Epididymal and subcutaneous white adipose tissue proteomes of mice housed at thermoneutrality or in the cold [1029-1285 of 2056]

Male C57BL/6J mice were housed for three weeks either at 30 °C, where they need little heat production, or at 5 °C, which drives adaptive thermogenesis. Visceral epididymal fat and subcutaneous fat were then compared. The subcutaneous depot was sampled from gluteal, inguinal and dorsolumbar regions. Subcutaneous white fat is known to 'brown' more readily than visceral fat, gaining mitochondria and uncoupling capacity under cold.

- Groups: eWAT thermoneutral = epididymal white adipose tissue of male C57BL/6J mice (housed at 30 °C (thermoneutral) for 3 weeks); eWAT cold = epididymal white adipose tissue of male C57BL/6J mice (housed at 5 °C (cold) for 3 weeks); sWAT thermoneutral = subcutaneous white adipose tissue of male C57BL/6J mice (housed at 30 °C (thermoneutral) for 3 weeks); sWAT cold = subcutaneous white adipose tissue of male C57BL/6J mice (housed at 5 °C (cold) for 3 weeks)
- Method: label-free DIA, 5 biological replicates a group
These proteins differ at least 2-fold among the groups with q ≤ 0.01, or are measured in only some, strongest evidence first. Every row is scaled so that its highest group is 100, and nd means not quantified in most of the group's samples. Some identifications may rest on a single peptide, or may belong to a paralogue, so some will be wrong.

symbol	description	eWAT thermoneutral	eWAT cold	sWAT thermoneutral	sWAT cold
Ddx21	Nucleolar RNA helicase 2	38	62	100	81
H1-5	Histone H1.5	28	39	100	74
Bet1	BET1 homolog	43	57	42	100
Abcd2	ATP-binding cassette sub-family D member 2	100	74	45	43
Lactb	Serine beta-lactamase-like protein LACTB, mitochondrial	49	79	57	100
Spart	Spartin	47	63	100	89
Vdac3	Non-selective voltage-gated ion channel VDAC3	49	64	58	100
Cidec	Lipid transferase CIDEC	100	96	33	59
Kif21a	Kinesin-like protein KIF21A	35	57	72	100
Uqcc5	Ubiquinol-cytochrome c reductase complex assembly factor 5	30	49	33	100
Wbp11	WW domain-binding protein 11	28	92	94	100
Ptrh2	Peptidyl-tRNA hydrolase 2, mitochondrial	52	68	49	100
Slc1a5	Neutral amino acid transporter B(0)	100	73	52	42
Paqr9	Membrane progesterone receptor epsilon	26	45	66	100
Sp100	Nuclear autoantigen Sp-100	40	47	100	69
Dnajc19	Mitochondrial import inner membrane translocase subunit TIM14	45	93	53	100
Ak3	GTP:AMP phosphotransferase AK3, mitochondrial	46	84	45	100
Lrrc20	Leucine-rich repeat-containing protein 20	23	55	100	88
Noa1	Nitric oxide-associated protein 1	44	67	35	100
Mavs	Mitochondrial antiviral-signaling protein	48	67	45	100
Endod1	Endonuclease domain-containing 1 protein	100	76	73	48
Rps10	Small ribosomal subunit protein eS10	36	76	80	100
Tpsb2	Tryptase beta-2	48	29	100	57
Fahd2a	Oxaloacetate tautomerase Fahd2a, mitochondrial	57	79	46	100
Ca1	Carbonic anhydrase 1	87	100	37	62
Rnase4	Ribonuclease 4	45	35	100	66
Alas1	5-aminolevulinate synthase, non-specific, mitochondrial	50	100	38	91
Ssrp1	FACT complex subunit SSRP1	38	78	100	90
Fry	Protein furry homolog	100	60	58	42
Cd300ld3	CMRF35-like molecule 3	54	33	100	73
Fggy	FGGY carbohydrate kinase domain-containing protein	100	52	54	39
Ift27	Intraflagellar transport protein 27 homolog	100	70	51	36
U2surp	U2 snRNP-associated SURP motif-containing protein	34	65	100	97
Lamb1	Laminin subunit beta-1	100	50	64	39
Bpgm	Bisphosphoglycerate mutase	74	100	36	61
Ccdc136	Coiled-coil domain-containing protein 136	31	100	51	68
Gstm6/Gstm1/Gstm2/…	Glutathione S-transferase Mu 6	98	100	53	42
Slc16a1	Monocarboxylate transporter 1	53	75	46	100
Hps1	BLOC-3 complex member HPS1	14	15	31	100
Dolpp1	Dolichyldiphosphatase 1	100	61	60	33
Wipf1	WAS/WASL-interacting protein family member 1	31	51	100	68
Marcksl1	MARCKS-related protein	18	37	100	61
Fdx1	Adrenodoxin, mitochondrial	49	76	40	100
H2ac15	Histone H2A type 1-K	22	42	100	65
Ermp1	Endoplasmic reticulum metallopeptidase 1	100	65	56	44
Anxa2	Annexin A2	100	68	75	42
Mterf2	Transcription termination factor 2, mitochondrial	45	50	51	100
S100a10	Protein S100-A10	100	67	61	44
Med4	Mediator of RNA polymerase II transcription subunit 4	51	23	100	nd
Mtrf1l	Peptide chain release factor 1-like, mitochondrial	55	80	45	100
Kyat3	Kynurenine--oxoglutarate transaminase 3	53	65	43	100
Mfap5	Microfibrillar-associated protein 5	35	53	100	80
Naa16	N-alpha-acetyltransferase 16, NatA auxiliary subunit	43	57	67	100
Hebp2	Heme-binding protein 2	nd	27	60	100
Nolc1	Nucleolar and coiled-body phosphoprotein 1	35	61	84	100
Tpbgl	Trophoblast glycoprotein-like	33	37	100	80
Taldo1	Transaldolase	49	73	54	100
Rps15	Small ribosomal subunit protein uS19	27	52	77	100
Col6a6	Collagen alpha-6(VI) chain	71	100	59	32
Ybx1/Ybx3/Ybx2	Y-box-binding protein 1	28	55	57	100
Bcs1l	Mitochondrial chaperone BCS1	52	87	45	100
Plcl1	Inactive phospholipase C-like protein 1	100	81	82	40
Ghitm	Growth hormone-inducible transmembrane protein	44	54	45	100
Coq5	2-methoxy-6-polyprenyl-1,4-benzoquinol methylase, mitochondrial	42	60	47	100
Ablim2	Actin-binding LIM protein 2	100	65	49	38
Kdsr	3-ketodihydrosphingosine reductase	100	80	52	49
Phyhip	Phytanoyl-CoA hydroxylase-interacting protein	nd	64	42	100
Khnyn	Protein KHNYN	nd	39	100	90
Ptcd1	Pentatricopeptide repeat-containing protein 1, mitochondrial	54	83	45	100
Abcb10	ATP-binding cassette sub-family B member 10, mitochondrial	57	93	47	100
Hmgn2	Non-histone chromosomal protein HMG-17	26	51	100	54
Elmo1	Engulfment and cell motility protein 1	56	44	100	56
Krt19/Krt15/Krt14/…	Keratin, type I cytoskeletal 19	100	91	26	22
Galk1	Galactokinase	100	60	63	50
Plcg2	1-phosphatidylinositol 4,5-bisphosphate phosphodiesterase gamma-2	48	41	100	45
Mrm3	rRNA methyltransferase 3, mitochondrial	94	47	35	100
Gfer	FAD-linked sulfhydryl oxidase ALR	49	82	51	100
Ppa2	Inorganic pyrophosphatase 2, mitochondrial	55	66	48	100
Bgn	Biglycan	45	39	100	80
Sugct	Succinyl-CoA:glutarate CoA-transferase	55	100	36	94
Tmem177	Transmembrane protein 177	41	66	41	100
Slc11a1	Natural resistance-associated macrophage protein 1	22	24	29	100
Rbpms	RNA-binding protein with multiple splicing	69	100	46	92
Raver1	Ribonucleoprotein PTB-binding 1	31	60	100	73
Ambp	Protein AMBP	77	43	100	53
Skt	Sickle tail protein	35	100	68	99
Q91WE4	UPF0729 protein C18orf32 homolog	29	68	45	100
Cyba	Cytochrome b-245 light chain	56	39	100	46
Nadk2	NAD kinase 2, mitochondrial	52	68	47	100
Ewsr1	RNA-binding protein EWS	30	79	100	76
Akr1c6/Akr1c18	Estradiol 17 beta-dehydrogenase 5	100	15	52	41
Emc7	Endoplasmic reticulum membrane protein complex subunit 7	41	89	56	100
Nrf1	Nuclear respiratory factor 1	33	50	100	67
Tnk2	Activated CDC42 kinase 1	39	53	62	100
Tmem126a	Transmembrane protein 126A	50	71	50	100
Maip1	m-AAA protease-interacting protein 1, mitochondrial	63	77	48	100
Rell1	RELT-like protein 1	32	54	73	100
Rnasel	2-5A-dependent ribonuclease	100	55	95	44
Vasn	Vasorin	100	40	98	66
Oplah	5-oxoprolinase	63	62	48	100
Tomm7	Mitochondrial import receptor subunit TOM7 homolog	30	56	47	100
Lima1	LIM domain and actin-binding protein 1	37	65	100	80
Vdac1	Non-selective voltage-gated ion channel VDAC1	48	69	46	100
Pmpca	Mitochondrial-processing peptidase subunit alpha	67	84	49	100
Ltbp4	Latent-transforming growth factor beta-binding protein 4	86	100	51	45
Ncf4	Neutrophil cytosol factor 4	56	28	100	52
Coq4	Ubiquinone biosynthesis protein COQ4 homolog, mitochondrial	40	66	42	100
Atp11b	Phospholipid-transporting ATPase IF	60	52	100	28
Gss	Glutathione synthetase	100	60	55	48
Sp1	Transcription factor Sp1	25	66	100	66
Rps5	Small ribosomal subunit protein uS7	41	70	75	100
Asb13	Ankyrin repeat and SOCS box protein 13	34	19	30	100
Capg	Macrophage-capping protein	59	43	100	59
Mtus1	Microtubule-associated tumor suppressor 1 homolog	60	100	41	97
Col18a1	Collagen alpha-1(XVIII) chain	100	52	63	43
Tbl1x	F-box-like/WD repeat-containing protein TBL1X	100	59	73	45
Hoga1	4-hydroxy-2-oxoglutarate aldolase, mitochondrial	100	59	30	46
Gnai1/Gnai2/Gnao1/…	Guanine nucleotide-binding protein G(i) subunit alpha-1	100	76	84	45
Acad10	Acyl-CoA dehydrogenase family member 10	55	90	49	100
Mtdh	Protein LYRIC	43	78	67	100
Qpctl	Glutaminyl-peptide cyclotransferase-like protein	100	92	49	56
Stx17	Syntaxin-17	38	78	49	100
H1-1	Histone H1.1	31	45	100	77
G3bp2/G3bp1	Ras GTPase-activating protein-binding protein 2	33	90	70	100
Slc1a3	Excitatory amino acid transporter 1	100	78	87	43
Tap1	Antigen peptide transporter 1	68	46	100	49
Immp2l	Mitochondrial inner membrane protease subunit 2	60	74	41	100
Atf7ip	Activating transcription factor 7-interacting protein 1	30	59	100	88
Ugt1a9/Ugt1a1/Ugt1a6/…	UDP-glucuronosyltransferase 1A9	100	92	56	41
Slc25a4/Slc25a5/Slc25a31	ADP/ATP translocase 1	45	60	50	100
Glrx2	Glutaredoxin-2, mitochondrial	44	62	42	100
Ctnna1	Catenin alpha-1	32	84	74	100
Bud31	Protein BUD31 homolog	42	66	100	76
H2az1/H2az2	Histone H2A.Z	32	69	99	100
Crym	Ketimine reductase mu-crystallin	88	100	67	30
Ddx3x	ATP-dependent RNA helicase DDX3X	35	86	77	100
Alb	Albumin	67	45	100	69
H1-3	Histone H1.3	36	29	100	56
Rbpms2/Rbpms	RNA-binding protein with multiple splicing 2	77	100	49	91
Pde4d	3',5'-cyclic-AMP phosphodiesterase 4D	nd	41	38	100
Mettl8	tRNA N(3)-cytidine methyltransferase METTL8, mitochondrial	30	94	40	100
Prdx6	Peroxiredoxin-6	100	61	53	47
Cyp2u1	Cytochrome P450 2U1	45	46	28	100
Uap1l1/Uap1	UDP-N-acetylhexosamine pyrophosphorylase-like protein 1	69	47	100	59
Xpnpep3	Xaa-Pro aminopeptidase 3	61	97	49	100
Selenbp1/Selenbp2	Methanethiol oxidase	100	68	59	41
Nmnat3	Nicotinamide/nicotinic acid mononucleotide adenylyltransferase 3	50	85	46	100
Pnpla7	Patatin-like phospholipase domain-containing protein 7	79	100	37	56
H2bc9/H2bc18/H2bc4	Histone H2B type 1-H	36	57	100	71
Myo1c	Unconventional myosin-Ic	100	72	59	44
Ace	Angiotensin-converting enzyme	61	31	100	56
Hdgfl2	Hepatoma-derived growth factor-related protein 2	24	51	100	97
Apba1	Amyloid-beta A4 precursor protein-binding family A member 1	75	35	100	82
Ccm2	Cerebral cavernous malformations protein 2 homolog	100	69	79	46
Zdhhc17	Palmitoyltransferase ZDHHC17	30	40	100	nd
Map3k6	Mitogen-activated protein kinase kinase kinase 6	100	82	48	31
Cebpzos	Protein CEBPZOS	39	37	67	100
Pzp	Pregnancy zone protein	83	44	100	46
St13	Hsc70-interacting protein	100	62	57	49
Ppp1r1a	Protein phosphatase 1 regulatory subunit 1A	41	93	44	100
Abi3	ABI gene family member 3	41	75	100	74
Pid1	PTB-containing, cubilin and LRP1-interacting protein	100	45	89	50
Alg10b	Dol-P-Glc:Glc(2)Man(9)GlcNAc(2)-PP-Dol alpha-1,2-glucosyltransferase	100	54	73	47
Eif5b	Eukaryotic translation initiation factor 5B	46	66	72	100
Nelfa	Negative elongation factor A	24	85	100	77
Atpaf1	ATP synthase mitochondrial F1 complex assembly factor 1	54	74	47	100
Dhx32	Putative pre-mRNA-splicing factor ATP-dependent RNA helicase DHX32	76	100	44	76
Nudt12	NAD-capped RNA hydrolase NUDT12	81	100	44	100
Smurf1	E3 ubiquitin-protein ligase SMURF1	100	62	73	49
Ccdc47	PAT complex subunit CCDC47	42	98	69	100
Cxadr	Coxsackievirus and adenovirus receptor homolog	73	68	34	100
Taf5	Transcription initiation factor TFIID subunit 5	73	49	100	38
Gpat3	Glycerol-3-phosphate acyltransferase 3	100	86	44	50
Unc13d	Protein unc-13 homolog D	nd	nd	100	44
Sdad1	Protein SDA1 homolog	nd	20	100	nd
Pfkfb1	6-phosphofructo-2-kinase/fructose-2,6-bisphosphatase 1	56	100	45	73
Adcy5	Adenylate cyclase type 5	100	95	78	42
Trpm7	Transient receptor potential cation channel subfamily M member 7	34	32	100	72
H2bc3	Histone H2B type 1-B	35	64	100	82
Wiz	Protein Wiz	28	55	100	46
Pnpo	Pyridoxine-5'-phosphate oxidase	83	100	45	73
Gapdh	Glyceraldehyde-3-phosphate dehydrogenase	39	54	62	100
Rps14	Small ribosomal subunit protein uS11	48	93	77	100
Nsmce3	Non-structural maintenance of chromosomes element 3 homolog	nd	28	100	62
Gng11	Guanine nucleotide-binding protein G(I)/G(S)/G(O) subunit gamma-11	98	100	44	76
Jpt2	Jupiter microtubule associated homolog 2	100	53	61	36
Gcsh	Glycine cleavage system H protein, mitochondrial	49	80	34	100
Tmem69	Transmembrane protein 69	34	58	28	100
Cluh	Clustered mitochondria protein homolog	64	79	48	100
Nap1l1	Nucleosome assembly protein 1-like 1	100	52	61	45
Itga8	Integrin alpha-8	100	70	32	29
Gvin1	Interferon-induced very large GTPase 1	64	44	100	54
Bank1	B-cell scaffold protein with ankyrin repeats	39	84	93	100
Sytl2	Synaptotagmin-like protein 2	20	100	31	28
Zfand5/Zfand6	AN1-type zinc finger protein 5	46	33	86	100
Erlin1	Erlin-1	100	43	82	45
Kbtbd11	Kelch repeat and BTB domain-containing protein 11	49	64	97	100
Emcn	Endomucin	71	100	40	79
Rarres2	Retinoic acid receptor responder protein 2	100	54	80	47
Pltp	Phospholipid transfer protein	75	47	100	67
Ppp2ca	Serine/threonine-protein phosphatase 2A catalytic subunit alpha isoform	86	100	43	61
Abca8a/Abca9	ABC-type organic anion transporter ABCA8A	54	41	100	68
Kirrel1	Kin of IRRE-like protein 1	100	65	70	44
Trim14	Tripartite motif-containing protein 14	100	50	57	41
Ncf1	Neutrophil cytosol factor 1	40	36	100	61
Alcam	CD166 antigen	91	100	50	48
Nmt2	Glycylpeptide N-tetradecanoyltransferase 2	46	80	55	100
Efemp1	EGF-containing fibulin-like extracellular matrix protein 1	100	88	66	43
Ripk2	Receptor-interacting serine/threonine-protein kinase 2	100	80	68	41
Ankrd49	Ankyrin repeat domain-containing protein 49	95	100	45	63
Retsat	All-trans-retinol 13,14-reductase	80	96	46	100
Akr1c18	Aldo-keto reductase family 1 member C18	26	nd	96	100
Gab2	GRB2-associated-binding protein 2	100	60	49	32
Safb/Safb2	Scaffold attachment factor B1	34	72	100	88
Acsl1	Long-chain-fatty-acid--CoA ligase 1	48	67	44	100
Acbd5	Acyl-CoA-binding domain-containing protein 5	43	87	47	100
Fibp	Acidic fibroblast growth factor intracellular-binding protein	100	77	57	47
Mpdz	Multiple PDZ domain protein	100	93	49	58
Pmvk	Phosphomevalonate kinase	40	100	39	97
Larp4	La-related protein 4	39	72	62	100
Pex14	Peroxisomal membrane protein PEX14	40	87	45	100
Nsdhl	Sterol-4-alpha-carboxylate 3-dehydrogenase, decarboxylating	59	98	46	100
Snx18	Sorting nexin-18	47	75	100	85
Pklr	Pyruvate kinase PKLR	100	56	37	32
Coq7	NADPH-dependent 3-demethoxyubiquinone 3-hydroxylase, mitochondrial	44	63	49	100
H1-4	Histone H1.4	25	47	100	68
Zc3h15	Zinc finger CCCH domain-containing protein 15	35	57	72	100
Gnb4/Gnb1/Gnb2	Guanine nucleotide-binding protein subunit beta-4	100	51	69	47
Xirp2	Xin actin-binding repeat-containing protein 2	100	79	45	47
Chp1	Calcineurin B homologous protein 1	100	91	42	62
Asb2	Ankyrin repeat and SOCS box protein 2	nd	100	20	46
Ugp2	UTP--glucose-1-phosphate uridylyltransferase	53	65	44	100
Btf3	Transcription factor BTF3	42	93	98	100
Tma7	Translation machinery-associated protein 7	31	63	100	59
Sh3kbp1	SH3 domain-containing kinase-binding protein 1	50	51	100	91
Folh1/Naalad2	Glutamate carboxypeptidase 2	100	73	53	43
Gstm3	Glutathione S-transferase Mu 3	100	90	67	44
Phyh	Phytanoyl-CoA dioxygenase, peroxisomal	88	77	48	100
Smpd3	Sphingomyelin phosphodiesterase 3	51	42	100	64
Fbxo45	F-box/SPRY domain-containing protein 1	100	46	54	31
Casc3	Protein CASC3	35	66	100	85
Washc1	WASH complex subunit 1	34	54	99	100
Fastkd2	FAST kinase domain-containing protein 2, mitochondrial	47	91	35	100
Pigs	GPI-anchor transamidase component PIGS	100	67	67	49
Afg2a	ATPase family gene 2 protein homolog A	48	96	65	100
Lonp2	Lon protease homolog 2, peroxisomal	74	98	49	100
Gsto1	Glutathione S-transferase omega-1	67	79	49	100
Csk	Tyrosine-protein kinase CSK	62	45	100	66
Agrn	Agrin	100	95	51	50
Apaf1	Apoptotic protease-activating factor 1	63	32	100	59
S100b	Protein S100-B	18	42	64	100
Hide1	Protein HIDE1	30	nd	100	57
Sltm	SAFB-like transcription modulator	35	70	100	88
Zap70/Syk	Tyrosine-protein kinase ZAP-70	41	nd	100	57
Rftn1	Raftlin	44	55	100	74
Top1	DNA topoisomerase 1	40	74	100	93
Stxbp6	Syntaxin-binding protein 6	61	48	100	68